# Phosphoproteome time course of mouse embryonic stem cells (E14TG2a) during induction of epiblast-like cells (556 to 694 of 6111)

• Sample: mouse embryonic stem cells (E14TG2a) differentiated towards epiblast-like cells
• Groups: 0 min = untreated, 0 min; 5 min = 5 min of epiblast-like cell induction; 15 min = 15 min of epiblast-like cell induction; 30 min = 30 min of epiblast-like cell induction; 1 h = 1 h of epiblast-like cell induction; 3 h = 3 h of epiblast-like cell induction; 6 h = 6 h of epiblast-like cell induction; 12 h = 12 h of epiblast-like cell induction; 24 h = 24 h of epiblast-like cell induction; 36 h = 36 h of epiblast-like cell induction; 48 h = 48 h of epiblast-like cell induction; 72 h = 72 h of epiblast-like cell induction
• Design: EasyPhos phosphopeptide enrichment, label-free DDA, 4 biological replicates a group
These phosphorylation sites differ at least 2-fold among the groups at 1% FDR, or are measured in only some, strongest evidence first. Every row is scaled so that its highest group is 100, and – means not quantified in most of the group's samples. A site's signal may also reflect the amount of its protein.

gene	residue	accession	name	0 min	5 min	15 min	30 min	1 h	3 h	6 h	12 h	24 h	36 h	48 h	72 h
Camsap3	S489	Q80VC9	Calmodulin-regulated spectrin-associated protein 3	–	76	100	71	84	–	11	9	18	26	12	15
Mrgbp	S191	Q9DAT2	MRG/MORF4L-binding protein	36	15	11	9	14	17	21	22	33	20	44	100
Csrp1	S192	P97315	Cysteine and glycine-rich protein 1	100	89	71	88	79	52	42	36	22	21	19	18
Arhgef11	S659	E9Q0A3	Rho guanine nucleotide exchange factor 11	100	51	33	46	17	13	–	8	–	–	4	–
Jak3	S17	Q62137	Tyrosine-protein kinase JAK3	34	87	100	69	59	27	14	–	7	–	–	–
Stk39	S383	Q9Z1W9	STE20/SPS1-related proline-alanine-rich protein kinase	6	5	8	5	–	11	–	4	5	7	31	100
Bcl9l	T954	Q67FY2	B-cell CLL/lymphoma 9-like protein	21	87	95	100	87	31	17	10	6	14	30	25
Dock5	S1741	B2RY04	Dedicator of cytokinesis protein 5	–	12	19	62	54	52	51	100	72	58	31	26
Add1	T610	Q9QYC0	Alpha-adducin	49	68	73	94	100	84	62	45	40	23	20	29
Rps6kb2	T420 and/or S423	Q9Z1M4	Ribosomal protein S6 kinase beta-2	26	100	77	86	99	53	22	–	–	14	–	10
Qser1	S1401	A0A338P6K9	Glutamine and serine-rich protein 1	33	25	21	27	26	21	25	33	42	82	100	93
Med1	S784	Q925J9	Mediator of RNA polymerase II transcription subunit 1	33	15	20	6	40	100	89	84	37	34	27	50
Fnip2	S720	Q80TD3	Folliculin-interacting protein 2	16	26	22	41	41	54	53	74	72	100	31	7
Arhgef18	S1385	Q6P9R4	Rho guanine nucleotide exchange factor 18	6	100	58	47	46	16	5	–	–	3	–	–
Fbxo42	S365	Q6PDJ6	F-box only protein 42	22	100	96	61	51	7	4	8	10	10	–	–
Cep55	S434	Q8BT07	Centrosomal protein of 55 kDa	87	75	65	67	66	73	100	78	98	79	40	15
Mtss1	S326	Q8R1S4	Protein MTSS 1	35	100	52	41	25	10	5	5	5	26	–	–
Cttnbp2nl	S562	Q99LJ0	CTTNBP2 N-terminal-like protein	13	93	86	100	81	31	20	12	19	44	30	24
Kat6b	S1302	Q8BRB7	Histone acetyltransferase KAT6B	81	100	89	90	93	81	86	65	33	21	23	20
Qser1	T1394	A0A338P6K9	Glutamine and serine-rich protein 1	34	25	22	28	26	21	25	33	42	83	100	94
Racgap1	S204	Q9WVM1	Rac GTPase-activating protein 1	21	9	–	9	10	9	11	23	40	55	100	49
Rhbdf2	S360	Q80WQ6	Inactive rhomboid protein 2	–	86	100	98	81	28	23	16	34	31	28	49
Rragc	S2	Q99K70	Ras-related GTP-binding protein C	10	26	24	35	65	66	68	69	86	100	69	23
Eif3c	S9	Q8R1B4	Eukaryotic translation initiation factor 3 subunit C	25	21	23	31	48	50	46	67	63	91	100	82
Eda2r	S265	Q8BX35	Tumor necrosis factor receptor superfamily member 27	24	13	12	14	17	42	83	100	61	51	40	14
Chek1	S280	O35280	Serine/threonine-protein kinase Chk1	15	80	70	80	40	27	20	28	36	100	78	45
Peak1	S584	Q69Z38	Inactive tyrosine-protein kinase PEAK1	63	100	91	55	35	31	47	24	26	–	9	22
Srrm2	S1668	Q8BTI8	Serine/arginine repetitive matrix protein 2	–	6	6	5	8	5	6	17	11	16	47	100
Tp53bp1	S368	P70399	TP53-binding protein 1	39	98	84	100	74	31	19	9	37	58	55	74
Map7d1	S548	A2AJI0	MAP7 domain-containing protein 1	4	6	9	–	7	20	18	26	15	35	45	100
Sh3bp1	S589	P55194	SH3 domain-binding protein 1	100	80	65	44	46	46	29	16	26	9	10	4
Cobl	S372	Q5NBX1	Protein cordon-bleu	100	88	81	60	64	67	78	77	64	27	14	–
Inpp5d	S972	Q9ES52	Phosphatidylinositol 3,4,5-trisphosphate 5-phosphatase 1	50	87	79	100	97	80	63	69	58	57	25	14
Ranbp2	T2342	Q9ERU9	E3 SUMO-protein ligase RanBP2	9	36	68	100	88	39	21	12	13	24	20	26
Mov10	S970	P23249	Putative helicase MOV-10	56	64	60	57	61	61	58	56	100	63	31	15
Kdm2b	S453	Q6P1G2	Lysine-specific demethylase 2B	–	–	–	10	7	16	–	14	42	70	100	80
Pom121	S349	Q8K3Z9	Nuclear envelope pore membrane protein POM 121	15	44	89	100	93	79	43	29	8	8	13	24
Mast4	S259	Q811L6	Microtubule-associated serine/threonine-protein kinase 4	13	100	85	66	41	18	6	–	–	–	–	–
Tex14	S1357 and/or S1358	Q7M6U3	Inactive serine/threonine-protein kinase TEX14	41	30	32	34	36	37	39	44	68	100	99	17
Utf1	S15	Q6J1H4	Undifferentiated embryonic cell transcription factor 1	14	14	14	18	18	14	14	37	88	98	100	92
Mast2	S210	E9Q1Q1	Microtubule-associated serine/threonine-protein kinase 2	30	95	91	79	100	31	–	–	–	22	–	10
Trim2	S424	Q9ESN6	Tripartite motif-containing protein 2	10	12	–	–	6	24	35	45	63	55	59	100
Rnf20	S525	Q5DTM8	E3 ubiquitin-protein ligase BRE1A	19	41	66	97	100	58	37	–	13	17	14	21
Cdyl	S211	Q9WTK2	Chromodomain Y-like protein	62	44	65	70	100	72	74	48	26	17	15	11
Dock1	T1772	Q8BUR4	Dedicator of cytokinesis protein 1	11	75	100	28	41	8	–	–	–	4	–	–
Grb10	S455 and/or S458	Q60760	Growth factor receptor-bound protein 10	23	23	15	16	14	16	23	29	30	46	88	100
Bcl2l14	S108	Q9CPT0	Apoptosis facilitator Bcl-2-like protein 14	59	100	92	52	47	–	30	25	19	–	7	–
Pim2	S70	Q62070	Serine/threonine-protein kinase pim-2	–	8	8	11	11	–	4	9	13	100	36	62
Ep300	S12	B2RWS6	Histone acetyltransferase p300	18	100	78	50	39	21	14	7	11	14	–	12
Ccdc6	S237	D3YZP9	Coiled-coil domain-containing protein 6	14	58	71	85	99	77	60	53	66	84	100	94
Srrm2	S1669	Q8BTI8	Serine/arginine repetitive matrix protein 2	–	3	3	3	–	–	–	7	6	4	25	100
Arhgef11	S1459	E9Q0A3	Rho guanine nucleotide exchange factor 11	–	100	52	34	39	14	5	–	8	7	5	5
Kif14	T380	L0N7N1	Kinesin-like protein KIF14	20	19	13	33	30	30	47	72	78	100	65	78
Nfatc2	S219	Q60591	Nuclear factor of activated T-cells, cytoplasmic 2	10	21	19	18	15	16	24	57	100	90	62	29
Sox2	S253	P48432	Transcription factor SOX-2	100	78	89	73	80	99	94	67	56	25	15	17
Sipa1l1	S1547	Q8C0T5	Signal-induced proliferation-associated 1-like protein 1	39	100	68	53	62	37	27	26	30	25	15	18
Akap2	S692	A2API8	A-kinase anchor protein 2	100	83	62	93	70	78	89	86	75	36	22	15
Nanog	S52	Q80Z64-2	Homeobox protein NANOG	35	33	49	69	49	100	39	39	23	–	3	10
Zbtb10	S203	E9Q8X5	Zinc finger and BTB domain containing 10	78	100	83	84	85	74	82	48	16	–	–	17
Dsp	S2620	E9Q557	Desmoplakin	10	85	100	69	46	20	13	7	–	4	–	3
Irf3	S131	P70671	Interferon regulatory factor 3	15	22	23	45	37	44	62	98	100	51	55	73
Tjp3	S356	Q9QXY1	Tight junction protein ZO-3	3	3	–	–	–	–	–	–	–	–	–	100
Frmd4b	S676	Q920B0	FERM domain-containing protein 4B	100	86	67	–	44	40	51	37	11	8	–	–
Klf16	S245	P58334	Krueppel-like factor 16	5	9	8	5	12	12	19	40	58	100	70	30
Dusp9	S443	Q7TNL7	Dual specificity protein phosphatase	–	–	–	–	–	6	8	11	28	34	92	100
Dmd	S3545	P11531	Dystrophin	23	64	95	100	38	14	21	13	15	27	7	9
Nedd4	S309	P46935	E3 ubiquitin-protein ligase NEDD4	39	100	68	80	49	24	8	12	28	–	32	33
Cast	S324	P51125	Calpastatin	27	64	79	92	100	53	28	22	26	19	16	14
Foxk1	S427	P42128	Forkhead box protein K1	9	22	18	44	38	29	30	36	46	25	56	100
Pak1	S204	O88643	Non-specific serine/threonine protein kinase	7	–	–	51	54	34	30	47	79	100	62	67
Baz2b	S1527	A2AUY4	Bromodomain adjacent to zinc finger domain protein 2B	–	57	100	94	57	–	11	8	6	–	–	–
Ahnak	S5536	E9Q616	AHNAK nucleoprotein	34	33	19	22	32	37	69	100	57	28	8	–
Klf2	S246	Q60843	Krueppel-like factor 2	55	83	100	66	97	26	20	14	16	2	–	–
Fancm	S1637 and/or S1638	Q8BGE5	Fanconi anemia group M protein homolog	92	62	54	60	76	96	100	75	28	23	23	22
Marcks	S156 and/or S160	P26645	Myristoylated alanine-rich C-kinase substrate	71	28	26	20	28	13	18	11	45	58	82	100
Dusp9	T440	Q7TNL7	Dual specificity protein phosphatase	–	–	–	–	–	10	13	17	40	55	100	70
L3mbtl3	S605	Q8BLB7	Lethal(3)malignant brain tumor-like protein 3	12	63	72	87	100	54	51	55	71	85	57	71
Pla2g4a	S437	P47713	Cytosolic phospholipase A2	–	21	17	13	16	16	13	14	12	42	71	100
Tnks1bp1	S1022	P58871	182 kDa tankyrase-1-binding protein	23	100	79	84	59	21	14	9	16	15	13	21
Mybbp1a	T14	Q7TPV4	Myb-binding protein 1A	35	100	97	93	60	31	37	22	36	42	39	39
Ppfia1	S665	B2RXW8	Ppfia1 protein	17	14	11	25	23	26	55	100	63	20	7	–
Arhgap17	S551	Q3UIA2	Rho GTPase-activating protein 17	33	100	97	71	46	14	–	–	–	11	–	–
Rap1gap2	S590	Q5SVL6	Rap1 GTPase-activating protein 2	56	97	98	100	78	45	41	36	22	14	–	18
Cops3	S423	O88543	COP9 signalosome complex subunit 3	12	19	14	19	15	19	17	24	30	68	100	87
Ahnak	S211	E9Q616	AHNAK nucleoprotein	24	71	100	97	72	31	7	27	7	2	6	6
Mreg	S213	Q6NVG5	Melanoregulin	100	95	82	97	75	66	65	65	39	22	14	–
Golga5	S116	Q9QYE6	Golgin subfamily A member 5	80	81	100	66	71	54	24	21	21	32	27	16
F11r	S285	O88792	Junctional adhesion molecule A	34	38	30	52	45	23	–	–	5	48	53	100
Dnajc6	S595	Q80TZ3	Auxilin	9	100	83	92	80	44	29	23	23	9	3	3
Fzr1	S36	Q9R1K5	Fizzy-related protein homolog	30	17	15	27	31	36	46	77	100	95	27	14
Eif4b	S16	Q8BGD9	Eukaryotic translation initiation factor 4B	11	100	81	95	56	23	–	–	7	21	20	13
Mapt	S688	P10637	Microtubule-associated protein	36	82	63	100	71	45	54	50	44	8	12	–
Mast2	S1269	E9Q1Q1	Microtubule-associated serine/threonine-protein kinase 2	47	100	87	15	21	–	–	–	–	8	10	–
Plekha1	S372	Q8BUL6	Pleckstrin homology domain-containing family A member 1	17	20	15	15	37	35	41	64	86	86	100	66
Gjc1	S326	P28229	Gap junction gamma-1 protein	100	77	76	67	56	24	27	64	24	8	–	–
Acaca	S29	Q5SWU9	Acetyl-CoA carboxylase 1	21	74	77	91	100	53	25	26	32	50	53	85
Tet2	T887	Q4JK59	Methylcytosine dioxygenase TET2	100	59	49	32	43	49	50	44	42	23	10	–
Kars1	T589	Q99MN1	Lysine--tRNA ligase	5	7	–	11	23	41	48	47	68	59	97	100
Pkn2	S582	Q8BWW9	Serine/threonine-protein kinase N2	29	82	100	95	86	78	26	18	23	42	31	41
Shroom2	S330	A2ALU4	Protein Shroom2	94	95	68	18	17	16	21	38	27	33	55	100
Znf106	S470	O88466	Zinc finger protein 106	25	91	100	65	50	23	19	19	22	27	18	19
Zbtb21	T431	E9Q3R9	Zinc finger and BTB domain containing 21	100	60	47	55	65	18	–	–	10	15	20	58
Chd9	S1752 and/or S1753	Q8BYH8	Chromodomain-helicase-DNA-binding protein 9	21	21	16	19	14	13	16	27	49	66	98	100
Dennd2c	S437	Q6P9P8	DENN domain-containing protein 2C	39	65	54	94	83	100	98	99	65	38	18	11
Tmem201	S466	A2A8U2	Transmembrane protein 201	21	15	10	10	23	46	59	84	39	100	50	19
Cobl	S332	Q5NBX1	Protein cordon-bleu	59	100	91	66	67	41	42	42	39	26	10	–
Rexo1	S505	Q7TT28	RNA exonuclease 1 homolog	21	64	72	100	61	–	–	12	13	21	22	17
Msh6	S285	P54276	DNA mismatch repair protein Msh6	23	12	12	19	30	35	37	63	55	60	100	82
Ctdspl2	S28	Q8BG15	CTD small phosphatase-like protein 2	16	85	100	94	60	26	18	–	12	–	15	10
Dgcr8	S95	Q9EQM6	Microprocessor complex subunit DGCR8	85	32	30	4	21	17	34	58	63	100	83	61
Sh3bp1	S262	P55194	SH3 domain-binding protein 1	81	84	100	28	87	84	45	38	32	17	14	14
Hdac4	S465	Q6NZM9	Histone deacetylase 4	99	100	84	93	78	53	23	14	25	62	67	90
Dtd1	S197	Q9DD18	D-aminoacyl-tRNA deacylase 1	16	19	21	25	27	19	15	9	14	20	35	100
Ythdc1	S121	E9Q5K9	YTH domain-containing protein 1	–	–	100	53	33	12	4	–	–	–	–	7
Frmd4a	S679	Q8BIE6	FERM domain-containing protein 4A	100	98	79	70	45	75	47	31	51	24	21	12
Rbm15	S124	Q0VBL3	RNA-binding protein 15	–	100	94	42	25	13	–	–	11	36	18	17
Add1	T614	Q9QYC0	Alpha-adducin	25	64	82	98	100	61	44	32	31	16	–	17
Mtus1	S1208	Q5HZI1	Microtubule-associated tumor suppressor 1 homolog	20	20	14	33	56	84	80	100	71	33	15	12
Tmem201	S477	A2A8U2	Transmembrane protein 201	21	12	–	–	29	49	62	67	39	100	52	19
Rps6kb1	S447	Q8BSK8	Ribosomal protein S6 kinase beta-1	15	100	85	82	78	36	24	22	9	33	22	32
Ag2	S217	Q3UPL5	Uncharacterized protein C11orf96 homolog	42	45	38	71	72	81	100	40	18	6	–	–
Ssrp1	S673	Q08943	FACT complex subunit SSRP1	11	4	2	–	–	–	3	4	–	–	62	100
Picalm	T301	Q7M6Y3	Phosphatidylinositol-binding clathrin assembly protein	62	100	87	21	18	10	–	–	–	5	–	–
Fnbp1	S296	Q80TY0	Formin-binding protein 1	94	97	100	90	100	57	76	99	87	53	41	19
F11r	T286	O88792	Junctional adhesion molecule A	36	41	30	52	42	27	–	–	6	47	57	100
Zfhx2	S1122	Q2MHN3	Zinc finger homeobox protein 2	53	64	67	87	91	100	55	67	39	16	19	25
Atxn2l	T684	Q7TQH0	Ataxin-2-like protein	3	100	–	8	8	6	8	–	4	5	4	4
Psip1	S274	Q99JF8	PC4 and SFRS1-interacting protein	20	10	9	3	–	9	7	10	10	7	100	–
Slc12a7	S30	Q9WVL3	Solute carrier family 12 member 7	27	39	40	53	55	95	100	58	25	–	13	11
Larp1	S751	Q6ZQ58	La-related protein 1	17	22	14	23	46	58	58	66	50	100	100	49
Rpp30	S251	O88796	Ribonuclease P protein subunit p30	6	64	100	68	40	17	18	16	8	11	15	24
Srcap	T583	A0A087WNL7	Snf2-related CREBBP activator protein	37	80	93	85	100	79	47	36	33	19	35	66
Rnf213	S274	E9Q555	E3 ubiquitin-protein ligase RNF213	100	86	71	76	84	60	57	50	35	21	28	26
Ccdc6	S233	D3YZP9	Coiled-coil domain-containing protein 6	14	49	63	79	97	77	60	52	65	82	100	96
Itsn1	S897	Q9Z0R4	Intersectin-1	100	79	52	68	49	47	49	40	34	23	16	18
Tnrc18	S917 and/or S921	Q80WC3	Trinucleotide repeat-containing gene 18 protein	50	100	98	82	96	97	93	73	61	37	28	20
Ibtk	S1111	Q6ZPR6	Inhibitor of Bruton tyrosine kinase	–	15	6	15	25	23	27	40	64	82	100	33
Cep55	S423	Q8BT07	Centrosomal protein of 55 kDa	27	52	75	84	100	76	55	33	44	55	29	10
Hopx	S61	Q8R1H0	Homeodomain-only protein	–	–	–	–	–	–	–	15	43	100	42	11